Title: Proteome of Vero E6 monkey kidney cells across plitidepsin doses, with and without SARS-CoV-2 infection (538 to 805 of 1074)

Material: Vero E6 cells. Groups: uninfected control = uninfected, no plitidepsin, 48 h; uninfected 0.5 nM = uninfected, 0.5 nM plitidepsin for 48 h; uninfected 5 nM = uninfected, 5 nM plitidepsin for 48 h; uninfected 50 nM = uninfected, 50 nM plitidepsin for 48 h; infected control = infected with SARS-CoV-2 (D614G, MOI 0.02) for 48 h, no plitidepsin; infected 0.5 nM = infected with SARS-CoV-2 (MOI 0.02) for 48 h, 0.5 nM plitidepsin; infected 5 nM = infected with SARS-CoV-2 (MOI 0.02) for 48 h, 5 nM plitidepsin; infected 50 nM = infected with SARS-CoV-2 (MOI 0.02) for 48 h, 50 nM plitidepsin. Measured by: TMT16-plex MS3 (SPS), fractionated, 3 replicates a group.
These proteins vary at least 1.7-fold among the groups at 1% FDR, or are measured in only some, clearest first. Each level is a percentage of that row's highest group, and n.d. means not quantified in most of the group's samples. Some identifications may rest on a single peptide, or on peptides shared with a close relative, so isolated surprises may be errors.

symbol	protein id	protein name	matched species	uninfected control	uninfected 0.5 nM	uninfected 5 nM	uninfected 50 nM	infected control	infected 0.5 nM	infected 5 nM	infected 50 nM
CEP152	O94986	Centrosomal protein of 152 kDa	Homo sapiens	54	57	63	81	96	98	100	75
FLRT3	Q9NZU0	Leucine-rich repeat transmembrane protein FLRT3	Homo sapiens	63	67	92	50	78	85	100	56
MEGF8	Q7Z7M0	Multiple epidermal growth factor-like domains protein 8	Homo sapiens	87	84	100	43	49	56	43	38
ISCU	Q9H1K1	Iron-sulfur cluster assembly enzyme ISCU	Homo sapiens	91	100	78	62	63	61	57	62
ALKBH8	Q96BT7	tRNA (carboxymethyluridine(34)-5-O)-methyltransferase ALKBH8	Homo sapiens	43	48	57	83	85	85	100	73
EFHD2	Q96C19	EF-hand domain-containing protein D2	Homo sapiens	56	56	38	46	80	79	78	100
GLDC	P23378	Glycine dehydrogenase (decarboxylating), mitochondrial	Homo sapiens	94	100	92	59	68	68	56	58
RPS26	P61251	Small ribosomal subunit protein eS26	Homo sapiens	61	41	63	100	64	59	70	76
DNAJB2	P25686	DnaJ homolog subfamily B member 2	Homo sapiens	84	76	62	100	59	52	58	92
SURF6	O75683	Surfeit locus protein 6	Homo sapiens	54	51	65	100	56	60	69	84
IGF1R	P08069	Insulin-like growth factor 1 receptor	Homo sapiens	83	100	76	53	73	66	67	40
RPL11	Q5RC11	Large ribosomal subunit protein uL5	Homo sapiens	54	54	64	100	68	66	81	93
MFSD1	Q9H3U5	Lysosomal dipeptide transporter MFSD1	Homo sapiens	86	100	85	52	50	49	46	52
MLF1	Q5R4T3	Myeloid leukemia factor 1	Pongo abelii	51	38	31	100	88	82	77	79
FOSL1	P15407	Fos-related antigen 1	Homo sapiens	32	28	33	74	94	61	100	79
KIF27	Q86VH2	Kinesin-like protein KIF27	Homo sapiens	80	100	73	57	57	50	48	45
IFT140	Q96RY7	Intraflagellar transport protein 140 homolog	Homo sapiens	92	100	82	54	63	57	51	55
KCNMA1	O18867	Calcium-activated potassium channel subunit alpha-1	Macaca mulatta	43	48	60	100	51	50	64	79
ZNFX1	Q9P2E3	NFX1-type zinc finger-containing protein 1	Homo sapiens	57	55	58	79	82	72	99	100
CDK19	Q9BWU1	Cyclin-dependent kinase 19	Homo sapiens	100	97	93	68	52	56	60	59
SKA2	Q4R8E8	SKA complex subunit 2	Macaca fascicularis	56	56	68	44	100	95	73	29
GALNT4	Q8N4A0	Polypeptide N-acetylgalactosaminyltransferase 4	Homo sapiens	100	95	95	57	62	52	60	59
CDC42EP1	Q00587	Cdc42 effector protein 1	Homo sapiens	50	49	56	98	100	85	95	88
RPL18	Q4R5H8	Large ribosomal subunit protein eL18	Homo sapiens	53	54	72	100	65	66	69	81
LAMA5	O15230	Laminin subunit alpha-5	Homo sapiens	94	92	79	54	99	100	72	59
FANCI	Q9NVI1	Fanconi anemia group I protein	Homo sapiens	69	57	67	66	100	99	78	53
GOLIM4	O00461	Golgi integral membrane protein 4	Homo sapiens	91	88	100	58	82	84	65	52
YBX1	P67809	Y-box-binding protein 1	Homo sapiens	40	34	49	100	61	59	58	58
PLIN4	Q96Q06	Perilipin-4	Homo sapiens	100	84	38	78	42	26	37	83
H1-10	Q92522	Histone H1.10	Homo sapiens	100	89	78	83	58	54	53	62
DNAJA1	Q5NVI9	DnaJ homolog subfamily A member 1	Homo sapiens	55	56	58	67	93	96	100	62
CPNE1	Q99829	Copine-1	Homo sapiens	76	81	100	61	79	81	59	48
FLCN	Q8NFG4	Folliculin	Homo sapiens	88	100	99	63	84	99	68	47
GGA2	Q9UJY4	ADP-ribosylation factor-binding protein GGA2	Homo sapiens	84	100	57	49	65	57	45	39
P4HA2	O15460	Prolyl 4-hydroxylase subunit alpha-2	Homo sapiens	94	100	84	57	85	86	66	53
SLC5A6	Q9Y289	Sodium-dependent multivitamin transporter	Homo sapiens	44	43	58	64	98	88	100	60
TIMELESS	Q9UNS1	Protein timeless homolog	Homo sapiens	73	72	78	46	90	100	74	47
PKN1	Q16512	Serine/threonine-protein kinase N1	Homo sapiens	100	98	93	61	85	80	79	57
DENND5B	Q6ZUT9	DENN domain-containing protein 5B	Homo sapiens	55	61	73	65	98	100	82	68
TNS2	Q63HR2	Tensin-2	Homo sapiens	88	100	91	35	71	67	72	41
RPL5	P46777	Large ribosomal subunit protein uL18	Homo sapiens	59	57	67	100	71	71	77	83
DHPS	P49366	Deoxyhypusine synthase	Homo sapiens	69	66	70	52	80	100	88	61
IGDCC4	Q8TDY8	Immunoglobulin superfamily DCC subclass member 4	Homo sapiens	75	81	100	54	52	58	57	53
ITGA3	P26006	Integrin alpha-3	Homo sapiens	55	60	66	72	95	100	85	64
ITGA5	P08648	Integrin alpha-5	Homo sapiens	99	100	94	56	88	85	69	51
KDM4A	O75164	Lysine-specific demethylase 4A	Homo sapiens	89	100	90	60	66	62	56	36
RPS7	P62081	Small ribosomal subunit protein eS7	Homo sapiens	51	50	58	100	73	65	80	85
PPP1CC	P36873	Serine/threonine-protein phosphatase PP1-gamma catalytic subunit	Homo sapiens	43	42	40	36	77	67	100	84
PLXNB2	O15031	Plexin-B2	Homo sapiens	97	99	100	57	65	64	62	61
BMPR2	Q13873	Bone morphogenetic protein receptor type-2	Homo sapiens	58	64	67	63	100	95	72	57
USP10	Q14694	Ubiquitin carboxyl-terminal hydrolase 10	Homo sapiens	57	60	68	100	84	82	89	88
DNAJB6	Q4R7Y5	DnaJ homolog subfamily B member 6	Macaca fascicularis	54	43	39	68	100	70	63	63
DCAF10	Q5QP82	DDB1- and CUL4-associated factor 10	Homo sapiens	84	94	100	44	64	74	54	54
CD44	P16070	CD44 antigen	Homo sapiens	46	26	29	66	100	92	46	56
RPS24	Q5RAQ8	Small ribosomal subunit protein eS24	Pongo abelii	50	55	66	100	60	63	65	70
NAMPT	P43490	Nicotinamide phosphoribosyltransferase	Homo sapiens	59	50	69	84	77	87	100	93
DHX33	Q9H6R0	ATP-dependent RNA helicase DHX33	Homo sapiens	51	53	62	81	70	76	82	100
RPL28	P46779	Large ribosomal subunit protein eL28	Homo sapiens	55	58	66	100	64	60	71	87
SEMA6A	Q9H2E6	Semaphorin-6A	Homo sapiens	74	74	100	59	63	58	46	42
APBB1	O00213	Amyloid beta precursor protein binding family B member 1	Homo sapiens	94	100	99	48	57	65	41	39
RPS2	P15880	Small ribosomal subunit protein uS5	Homo sapiens	56	58	65	100	69	69	79	83
SCARB2	Q14108	Lysosome membrane protein 2	Homo sapiens	100	91	80	70	62	65	58	36
KIFC3	Q9BVG8	Kinesin-like protein KIFC3	Homo sapiens	94	100	81	67	66	55	57	60
RC3H2	Q9HBD1	Roquin-2	Homo sapiens	57	43	50	88	57	55	72	100
PPP2R2A	Q4R7Z4	Serine/threonine-protein phosphatase 2A 55 kDa regulatory subunit B alpha isoform	Homo sapiens	52	64	68	95	88	88	100	96
RAB11FIP5	Q9BXF6	Rab11 family-interacting protein 5	Homo sapiens	61	67	52	92	75	67	90	100
SLC44A1	Q8WWI5	Choline transporter-like protein 1	Homo sapiens	83	100	76	54	60	63	55	46
RANGAP1	P46060	Ran GTPase-activating protein 1	Homo sapiens	58	53	64	71	84	87	100	84
IRF2BP2	Q7Z5L9	Interferon regulatory factor 2-binding protein 2	Homo sapiens	94	100	82	54	67	64	61	60
NOL11	Q9H8H0	Nucleolar protein 11	Homo sapiens	54	56	73	88	88	86	100	80
RHOF	Q9HBH0	Rho-related GTP-binding protein RhoF	Homo sapiens	100	88	76	32	86	82	92	70
LXN	Q9BS40	Latexin	Homo sapiens	74	100	76	33	52	59	48	51
ING4	Q9UNL4	Inhibitor of growth protein 4	Homo sapiens	100	83	58	40	49	59	40	45
TFB2M	Q9H5Q4	Dimethyladenosine transferase 2, mitochondrial	Homo sapiens	56	60	54	39	86	100	88	53
TRPS1	Q9UHF7	Zinc finger transcription factor Trps1	Homo sapiens	95	100	94	59	73	79	71	50
PICALM	Q13492	Phosphatidylinositol-binding clathrin assembly protein	Homo sapiens	57	56	62	77	67	68	90	100
KIF14	Q15058	Kinesin-like protein KIF14	Homo sapiens	61	53	51	49	100	94	66	39
CCDC92	Q53HC0	Coiled-coil domain-containing protein 92	Homo sapiens	97	100	87	53	55	50	40	48
PKP2	Q99959	Plakophilin-2	Homo sapiens	91	86	76	56	100	97	87	58
RPSA	Q2L9X0	Small ribosomal subunit protein uS2	Chlorocebus sabaeus	58	53	73	96	79	83	94	100
IQGAP2	Q13576	Ras GTPase-activating-like protein IQGAP2	Homo sapiens	100	95	92	64	56	48	49	63
LSM14B	Q9BX40	Protein LSM14 homolog B	Homo sapiens	56	41	55	100	66	57	55	75
KNSTRN	Q9Y448	Small kinetochore-associated protein	Homo sapiens	78	65	35	78	93	100	76	53
ECH1	Q5RFG0	Delta(3,5)-Delta(2,4)-dienoyl-CoA isomerase, mitochondrial	Homo sapiens	94	100	75	67	67	50	52	69
CDC20	Q12834	Cell division cycle protein 20 homolog	Homo sapiens	46	46	54	100	96	98	79	45
APPL2	Q8NEU8	DCC-interacting protein 13-beta	Homo sapiens	65	56	60	43	73	100	74	52
RREB1	Q92766	Ras-responsive element-binding protein 1	Homo sapiens	100	98	96	53	66	59	56	57
RPL12	P30050	Large ribosomal subunit protein uL11	Homo sapiens	65	56	79	100	85	90	89	88
RPS6	P62753	Small ribosomal subunit protein eS6	Homo sapiens	57	55	64	100	61	63	72	76
SLC39A11	Q8N1S5	Zinc transporter ZIP11	Homo sapiens	80	68	62	100	67	34	64	91
RBPMS	Q93062	RNA-binding protein with multiple splicing	Homo sapiens	86	84	100	55	65	65	71	59
RPL18A	Q02543	Large ribosomal subunit protein eL20	Homo sapiens	57	56	70	100	67	68	77	87
LZTS3	O60299	Leucine zipper putative tumor suppressor 3	Homo sapiens	90	100	61	45	68	50	54	35
PIEZO1	Q92508	Piezo-type mechanosensitive ion channel component 1	Homo sapiens	51	53	69	100	79	87	97	89
ZFHX3	Q15911	Zinc finger homeobox protein 3	Homo sapiens	85	100	92	46	69	61	64	46
ARMCX1	Q9P291	Armadillo repeat-containing X-linked protein 1	Homo sapiens	94	100	93	65	61	46	62	51
CSNK1E	P49674	Casein kinase I isoform epsilon	Homo sapiens	61	50	67	56	92	100	89	81
CEP41	Q9BYV8	Centrosomal protein of 41 kDa	Homo sapiens	100	92	89	78	58	55	53	68
HNF4G	Q14541	Hepatocyte nuclear factor 4-gamma	Homo sapiens	78	100	78	69	43	47	48	59
BACC1	Q8IXM2	BPTF-associated chromatin complex component 1	Homo sapiens	100	85	74	50	51	50	51	46
CHD8	Q9HCK8	Chromodomain-helicase-DNA-binding protein 8	Homo sapiens	90	100	84	75	65	71	56	52
RPL22	Q4R5I3	Large ribosomal subunit protein eL22	Homo sapiens	51	54	50	100	57	57	71	80
GPATCH2	Q9NW75	G patch domain-containing protein 2	Homo sapiens	53	51	39	100	71	62	75	86
AGO2	Q9UKV8	Protein argonaute-2	Homo sapiens	56	55	57	90	67	64	84	100
RAVER2	Q9HCJ3	Ribonucleoprotein PTB-binding 2	Homo sapiens	91	100	85	54	58	58	62	64
DKC1	O60832	H/ACA ribonucleoprotein complex subunit DKC1	Homo sapiens	57	52	56	100	62	60	72	85
MTCL2	O94964	Microtubule cross-linking factor 2	Homo sapiens	87	100	86	60	68	66	58	45
PHF8	Q9UPP1	Histone lysine demethylase PHF8	Homo sapiens	84	100	75	61	61	64	63	53
ATP6AP2	Q5R563	Renin receptor	Homo sapiens	100	95	86	58	70	72	55	53
ZBTB20	Q9HC78	Zinc finger and BTB domain-containing protein 20	Homo sapiens	81	100	87	62	50	52	52	62
L3MBTL3	Q96JM7	Lethal(3)malignant brain tumor-like protein 3	Homo sapiens	91	100	83	47	91	73	69	43
ALDH1L1	Q5RFM9	Cytosolic 10-formyltetrahydrofolate dehydrogenase	Pongo abelii	100	98	80	59	66	64	55	68
DCAF11	Q5R7H5	DDB1- and CUL4-associated factor 11	Pongo abelii	100	98	98	47	62	66	63	56
UAP1	Q16222	UDP-N-acetylhexosamine pyrophosphorylase	Homo sapiens	52	57	61	100	78	84	83	98
CYP3A5	P20815	Cytochrome P450 3A5	Homo sapiens	56	59	100	84	62	65	73	49
RRAS2	P62070	Ras-related protein R-Ras2	Homo sapiens	57	62	65	100	87	80	89	93
TMEM181	Q9P2C4	Transmembrane protein 181	Homo sapiens	55	45	75	90	78	84	99	100
ZNF608	Q9ULD9	Zinc finger protein 608	Homo sapiens	68	100	52	51	35	39	32	44
TAGLN	Q01995	Transgelin	Homo sapiens	61	53	47	79	95	100	75	92
SNX16	P57768	Sorting nexin-16	Homo sapiens	48	54	61	83	84	100	79	79
TYW5	A2RUC4	tRNA wybutosine-synthesizing protein 5	Homo sapiens	39	55	57	93	100	93	69	96
NUAK2	Q5R7G9	NUAK family SNF1-like kinase 2	Homo sapiens	96	83	100	49	42	46	30	35
ARHGAP23	Q9P227	Rho GTPase-activating protein 23	Homo sapiens	47	53	59	56	69	70	99	100
LRRC58	Q96CX6	Leucine-rich repeat-containing protein 58	Homo sapiens	45	45	62	46	50	57	100	59
CNPY4	Q8N129	Protein canopy homolog 4	Homo sapiens	100	100	68	39	81	72	60	68
COBLL1	Q53SF7	Cordon-bleu protein-like 1	Homo sapiens	99	100	74	73	56	55	63	64
CYB561A3	Q8NBI2	Lysosomal membrane ascorbate-dependent ferrireductase CYB561A3	Homo sapiens	59	100	63	49	43	37	32	43
KIF3C	O14782	Kinesin-like protein KIF3C	Homo sapiens	57	56	56	58	86	100	85	56
KDM4B	O94953	Lysine-specific demethylase 4B	Homo sapiens	97	100	87	68	58	60	57	57
SARAF	Q5R491	Store-operated calcium entry-associated regulatory factor	Pongo abelii	100	80	95	51	52	54	67	56
NSA2	O95478	Ribosome biogenesis protein NSA2 homolog	Homo sapiens	43	45	60	100	69	54	73	73
KPNA4	O00629	Importin subunit alpha-3	Homo sapiens	59	53	54	78	81	86	90	100
TANC2	Q9HCD6	Protein TANC2	Homo sapiens	53	56	54	72	87	86	100	77
TRABD	Q9H4I3	TraB domain-containing protein	Homo sapiens	71	75	77	45	91	90	100	54
LRRC45	Q96CN5	Leucine-rich repeat-containing protein 45	Homo sapiens	65	65	100	38	74	74	49	35
FHOD3	Q2V2M9	FH1/FH2 domain-containing protein 3	Homo sapiens	80	100	84	53	50	58	48	42
UMPS	P11172	Uridine 5'-monophosphate synthase	Homo sapiens	33	48	36	72	100	98	80	89
ATAD2	Q6PL18	ATPase family AAA domain-containing protein 2	Homo sapiens	54	50	43	78	84	100	85	54
NAGLU	P54802	Alpha-N-acetylglucosaminidase	Homo sapiens	93	100	74	60	59	63	56	55
VPS13B	Q7Z7G8	Intermembrane lipid transfer protein VPS13B	Homo sapiens	90	100	94	54	69	68	62	47
NECTIN2	Q92692	Nectin-2	Homo sapiens	100	95	88	55	61	65	51	53
ZNF503	Q96F45	Zinc finger protein 503	Homo sapiens	63	61	64	100	45	52	53	92
LYAR	Q9NX58	Cell growth-regulating nucleolar protein	Homo sapiens	53	54	73	100	78	72	83	79
NMT2	O60551	Glycylpeptide N-tetradecanoyltransferase 2	Homo sapiens	59	55	69	90	86	83	93	100
TRIM32	Q13049	E3 ubiquitin-protein ligase TRIM32	Homo sapiens	87	97	100	59	89	86	90	53
IFT70A	Q86WT1	Intraflagellar transport protein 70A	Homo sapiens	95	100	87	49	69	70	55	56
RRP1B	Q14684	Ribosomal RNA processing protein 1 homolog B	Homo sapiens	58	57	64	100	74	72	82	83
ISG20L2	Q9H9L3	Interferon-stimulated 20 kDa exonuclease-like 2	Homo sapiens	57	60	61	100	63	66	83	99
RPL27A	Q4R723	Large ribosomal subunit protein uL15	Macaca fascicularis	62	53	66	100	61	64	54	93
SREBF2	Q12772	Sterol regulatory element-binding protein 2	Homo sapiens	92	91	100	47	63	59	60	53
OTUD7B	Q6GQQ9	OTU domain-containing protein 7B	Homo sapiens	57	67	70	100	78	84	88	92
RPS20	P60866	Small ribosomal subunit protein uS10	Homo sapiens	61	57	66	100	71	70	76	86
NOTCH2	Q04721	Neurogenic locus notch homolog protein 2	Homo sapiens	58	56	65	100	78	80	83	67
RTL8C	A6ZKI3	Retrotransposon Gag-like protein 8C	Homo sapiens	100	97	96	60	67	77	63	49
CYP51A1	Q4R8S6	Lanosterol 14-alpha demethylase	Macaca fascicularis	76	76	100	46	66	85	78	53
IFT172	Q9UG01	Intraflagellar transport protein 172 homolog	Homo sapiens	91	100	81	53	57	55	50	49
NUDT11	Q96G61	Diphosphoinositol polyphosphate phosphohydrolase 3-beta	Homo sapiens	48	50	52	51	82	89	100	85
RIPOR1	Q6ZS17	Rho family-interacting cell polarization regulator 1	Homo sapiens	55	64	66	66	90	96	100	69
PIR	O00625	Pirin	Homo sapiens	92	100	51	87	69	56	56	74
FAM32A	Q5R9E5	Protein FAM32A	Homo sapiens	100	74	84	38	57	58	52	60
IFT80	Q9P2H3	Intraflagellar transport protein 80 homolog	Homo sapiens	89	100	82	52	70	76	53	55
LAMB1	P07942	Laminin subunit beta-1	Homo sapiens	98	100	96	64	68	70	60	52
KBTBD6	Q86V97	Kelch repeat and BTB domain-containing protein 6	Homo sapiens	83	94	82	49	90	98	100	69
DDX18	Q9NVP1	ATP-dependent RNA helicase DDX18	Homo sapiens	61	56	72	100	76	75	80	82
ELF1	P32519	ETS-related transcription factor Elf-1	Homo sapiens	96	100	99	69	66	70	56	47
ZBTB7A	O95365	Zinc finger and BTB domain-containing protein 7A	Homo sapiens	59	38	65	46	74	49	100	97
RAB27B	O00194	Ras-related protein Rab-27B	Homo sapiens	100	97	90	56	84	75	87	66
GPRC5C	Q9NQ84	G-protein coupled receptor family C group 5 member C	Homo sapiens	82	100	85	61	42	53	47	50
CDKAL1	Q5VV42	Threonylcarbamoyladenosine tRNA methylthiotransferase	Homo sapiens	93	88	100	70	90	98	83	54
NUCKS1	Q9H1E3	Nuclear ubiquitous casein and cyclin-dependent kinase substrate 1	Homo sapiens	100	69	54	70	72	49	35	59
FBXL8	Q96CD0	F-box/LRR-repeat protein 8	Homo sapiens	73	88	100	44	53	68	44	45
GTPBP2	Q9BX10	GTP-binding protein 2	Homo sapiens	61	54	69	95	88	79	100	91
IFIH1	Q9BYX4	Interferon-induced helicase C domain-containing protein 1	Homo sapiens	76	87	82	57	100	96	83	57
FOXO1	Q12778	Forkhead box protein O1	Homo sapiens	40	40	48	100	48	49	78	93
CASTOR2	A6NHX0	Cytosolic arginine sensor for mTORC1 subunit 2	Homo sapiens	71	65	100	71	39	44	47	56
CCDC174	Q6PII3	Coiled-coil domain-containing protein 174	Homo sapiens	82	69	36	80	60	60	68	100
POLR3E	Q9NVU0	DNA-directed RNA polymerase III subunit RPC5	Homo sapiens	56	56	64	83	84	86	100	94
FN3K	Q9H479	Fructosamine-3-kinase	Homo sapiens	98	100	83	67	56	57	56	68
UBB/UBC	P0CG65	Polyubiquitin-B	Gorilla gorilla	48	45	45	52	74	87	100	55
SRGAP1	Q7Z6B7	SLIT-ROBO Rho GTPase-activating protein 1	Homo sapiens	56	58	56	87	94	93	100	84
SLC1A5	Q4R8W8	Neutral amino acid transporter B(0)	Homo sapiens	55	49	56	50	94	100	75	57
AMMECR1L	Q6DCA0	AMMECR1-like protein	Homo sapiens	44	41	57	75	74	84	100	100
SUMF1	Q8NBK3	Formylglycine-generating enzyme	Homo sapiens	100	86	82	52	53	54	46	62
GNL3	Q9BVP2	Guanine nucleotide-binding protein-like 3	Homo sapiens	57	56	71	100	83	84	76	76
SLC7A5	Q01650	Large neutral amino acids transporter small subunit 1	Homo sapiens	55	50	59	100	97	94	93	97
PKN3	Q6P5Z2	Serine/threonine-protein kinase N3	Homo sapiens	93	100	72	60	97	96	79	47
CPD	O75976	Carboxypeptidase D	Homo sapiens	99	100	83	56	70	67	52	49
LDLRAP1	Q5SW96	Low density lipoprotein receptor adapter protein 1	Homo sapiens	55	40	34	42	100	69	55	62
RPL22L1	Q6P5R6	Ribosomal protein eL22-like	Homo sapiens	53	53	70	100	61	57	66	76
ATP13A3	Q9H7F0	Polyamine-transporting ATPase 13A3	Homo sapiens	56	54	56	71	87	78	89	100
CIC	Q96RK0	Protein capicua homolog	Homo sapiens	83	100	80	60	59	51	43	57
ITPRIP	Q8IWB1	Inositol 1,4,5-trisphosphate receptor-interacting protein	Homo sapiens	49	60	64	60	70	75	100	62
VEPH1	Q14D04	Ventricular zone-expressed PH domain-containing protein homolog 1	Homo sapiens	100	87	78	45	48	57	46	49
SUB1	Q5R6D0	Activated RNA polymerase II transcriptional coactivator p15	Homo sapiens	100	88	77	66	91	72	56	45
SIK2	Q9H0K1	Serine/threonine-protein kinase SIK2	Homo sapiens	80	87	96	100	52	62	51	86
CGNL1	Q0VF96	Cingulin-like protein 1	Homo sapiens	99	100	80	65	91	94	73	58
DOT1L	Q8TEK3	Histone-lysine N-methyltransferase, H3 lysine-79 specific	Homo sapiens	58	48	56	86	100	96	94	77
TFRC	P02786	Transferrin receptor protein 1	Homo sapiens	67	65	57	79	100	96	80	73
EPHX1	P07099	Epoxide hydrolase 1	Homo sapiens	91	100	90	67	57	58	58	73
TLR2	Q95M53	Toll-like receptor 2	Gorilla gorilla	75	64	84	49	100	91	98	61
FAM83B	Q5T0W9	Protein FAM83B	Homo sapiens	54	62	52	67	86	100	79	64
SLC12A6	Q9UHW9	Solute carrier family 12 member 6	Homo sapiens	88	100	68	55	58	48	50	43
PRKCG	Q4R4U2	Protein kinase C gamma type	Homo sapiens	100	85	82	59	49	57	47	50
NHLRC3	Q5JS37	NHL repeat-containing protein 3	Homo sapiens	100	98	73	59	56	60	58	62
RPL7A	P62424	Large ribosomal subunit protein eL8	Homo sapiens	51	47	65	100	54	61	59	73
MARF1	Q9Y4F3	Meiosis regulator and mRNA stability factor 1	Homo sapiens	96	73	100	46	67	54	53	48
SPAG5	Q96R06	Sperm-associated antigen 5	Homo sapiens	42	59	52	68	86	100	69	49
NUDT16L1	Q9BRJ7	Tudor-interacting repair regulator protein	Homo sapiens	100	92	85	49	71	70	52	62
RB1	P06400	Retinoblastoma-associated protein	Homo sapiens	69	55	60	81	99	100	78	71
ANTXR1	Q9H6X2	Anthrax toxin receptor 1	Homo sapiens	78	71	100	57	57	54	45	41
KLHL13	Q9P2N7	Kelch-like protein 13	Homo sapiens	84	100	90	45	75	87	69	54
BAIAP2L1	Q9UHR4	BAR/IMD domain-containing adapter protein 2-like 1	Homo sapiens	57	63	53	98	92	97	100	96
EDRF1	Q3B7T1	Erythroid differentiation-related factor 1	Homo sapiens	46	53	43	56	100	85	85	56
CRIP1	P50238	Cysteine-rich protein 1	Homo sapiens	97	82	100	69	56	46	51	51
TPPP3	Q9BW30	Tubulin polymerization-promoting protein family member 3	Homo sapiens	100	96	71	61	61	64	53	54
RPS27A	P62979	Ubiquitin-ribosomal protein eS31 fusion protein	Homo sapiens	41	50	52	100	49	52	67	67
HMGA1	P17096	High mobility group protein HMG-I/HMG-Y	Homo sapiens	100	82	60	86	63	55	36	55
CYTH2	Q76MY7	Cytohesin-2	Chlorocebus sabaeus	59	64	69	39	92	100	75	52
GDF15	Q99988	Growth/differentiation factor 15	Homo sapiens	40	38	35	50	91	85	100	65
CACUL1	Q86Y37	CDK2-associated and cullin domain-containing protein 1	Homo sapiens	57	59	57	83	67	74	65	100
RPS11	P62280	Small ribosomal subunit protein uS17	Homo sapiens	54	57	69	100	67	68	72	85
ZMYM3	Q14202	Zinc finger MYM-type protein 3	Homo sapiens	87	100	87	58	74	77	65	57
PTRH2	Q9Y3E5	Peptidyl-tRNA hydrolase 2, mitochondrial	Homo sapiens	71	45	58	68	90	100	90	80
SLC39A10	Q9ULF5	Zinc transporter ZIP10	Homo sapiens	57	54	66	67	100	94	68	52
RRS1	Q15050	Ribosome biogenesis regulatory protein homolog	Homo sapiens	50	50	69	100	60	61	86	68
TCF25	Q9BQ70	Ribosome quality control complex subunit TCF25	Homo sapiens	76	100	75	49	64	80	75	50
UBE2R2	Q712K3	Ubiquitin-conjugating enzyme E2 R2	Homo sapiens	50	52	60	70	72	71	84	100
NOB1	Q4R537	RNA-binding protein NOB1	Macaca fascicularis	42	59	53	83	84	100	91	74
GNAO1	P09471	Guanine nucleotide-binding protein G(o) subunit alpha	Homo sapiens	100	94	82	41	85	94	88	77
NRIP1	P48552	Nuclear receptor-interacting protein 1	Homo sapiens	86	100	84	80	62	61	45	80
PEX19	P40855	Peroxisomal biogenesis factor 19	Homo sapiens	100	89	97	53	68	66	63	36
DPH2	Q9BQC3	2-(3-amino-3-carboxypropyl)histidine synthase subunit 2	Homo sapiens	59	53	58	100	83	93	96	84
NLE1	Q5RFF8	Notchless protein homolog 1	Homo sapiens	57	63	69	97	84	84	100	88
COLEC12	Q5KU26	Collectin-12	Homo sapiens	99	100	69	54	60	69	47	40
SRCIN1	Q9C0H9	SRC kinase signaling inhibitor 1	Homo sapiens	98	100	67	77	64	52	38	60
SMAD3	P84022	Mothers against decapentaplegic homolog 3	Homo sapiens	84	100	91	54	46	47	43	58
TSPAN2	O60636	Tetraspanin-2	Homo sapiens	43	54	65	100	77	74	78	93
IQCJ-SCHIP1/SCHIP1	B3KU38	IQCJ-SCHIP1 readthrough transcript protein	Homo sapiens	67	57	54	100	93	92	87	98
DNAJC7	Q99615	DnaJ homolog subfamily C member 7	Homo sapiens	57	54	63	74	91	93	100	83
YBX3	P16989	Y-box-binding protein 3	Homo sapiens	52	60	55	100	63	77	63	82
NACC1	Q96RE7	Nucleus accumbens-associated protein 1	Homo sapiens	92	87	81	52	96	97	100	81
XPNPEP3	Q5R9W8	Xaa-Pro aminopeptidase 3	Pongo abelii	100	97	99	54	80	80	80	63
MME	Q5RE69	Neprilysin	Homo sapiens	57	53	73	100	56	54	54	69
CANT1	Q8WVQ1	Soluble calcium-activated nucleotidase 1	Homo sapiens	96	100	97	66	71	83	72	55
RIN1	Q13671	Ras and Rab interactor 1	Homo sapiens	50	46	62	62	85	71	100	56
NDRG2	Q5RBN6	Protein NDRG2	Pongo abelii	100	93	89	69	67	75	57	66
POLR3A	O14802	DNA-directed RNA polymerase III subunit RPC1	Homo sapiens	57	61	71	100	81	76	92	81
STXBP6	Q8NFX7	Syntaxin-binding protein 6	Homo sapiens	86	100	67	81	66	60	44	71
FAM117B	Q6P1L5	Protein FAM117B	Homo sapiens	100	73	76	52	63	55	49	42
KMT2E	Q8IZD2	Inactive histone-lysine N-methyltransferase 2E	Homo sapiens	100	92	86	88	56	49	58	52
RPL34	P49207	Large ribosomal subunit protein eL34	Homo sapiens	52	58	61	100	59	61	66	76
SPTBN2	O15020	Spectrin beta chain, non-erythrocytic 2	Homo sapiens	48	67	66	100	64	64	71	78
ADGRL2	O95490	Adhesion G protein-coupled receptor L2	Homo sapiens	90	91	96	55	82	87	100	67
UTP23	Q9BRU9	rRNA-processing protein UTP23 homolog	Homo sapiens	56	64	77	100	77	73	84	82
BCAT1	P54687	Branched-chain-amino-acid aminotransferase, cytosolic	Homo sapiens	45	42	55	100	74	52	78	85
RPS3A	P61247	Small ribosomal subunit protein eS1	Homo sapiens	58	54	58	100	61	59	65	74
GTF2E1	P29083	General transcription factor IIE subunit 1	Homo sapiens	45	38	67	47	67	86	100	89
TMA7	Q9Y2S6	Translation machinery-associated protein 7	Homo sapiens	100	99	70	67	55	52	40	46
SUFU	Q9UMX1	Suppressor of fused homolog	Homo sapiens	88	99	100	55	84	87	84	59
LRRC8C	Q8TDW0	Volume-regulated anion channel subunit LRRC8C	Homo sapiens	57	68	63	67	100	94	97	75
SALL2	Q9Y467	Sal-like protein 2	Homo sapiens	96	100	80	53	83	73	76	58
AJUBA	Q96IF1	LIM domain-containing protein ajuba	Homo sapiens	100	83	90	65	66	62	50	48
PRKRIP1	Q9H875	PRKR-interacting protein 1	Homo sapiens	54	45	50	100	55	52	57	80
ATXN10	Q4R4Y2	Ataxin-10	Macaca fascicularis	74	71	76	51	84	100	98	69
RPS14	P62263	Small ribosomal subunit protein uS11	Homo sapiens	49	46	64	100	70	71	78	90
LRP8	Q14114	Low-density lipoprotein receptor-related protein 8	Homo sapiens	54	65	55	74	94	100	100	79
ARID4A	P29374	AT-rich interactive domain-containing protein 4A	Homo sapiens	100	93	81	78	63	67	55	63
SLC25A36	Q96CQ1	Solute carrier family 25 member 36	Homo sapiens	96	100	90	56	74	76	85	71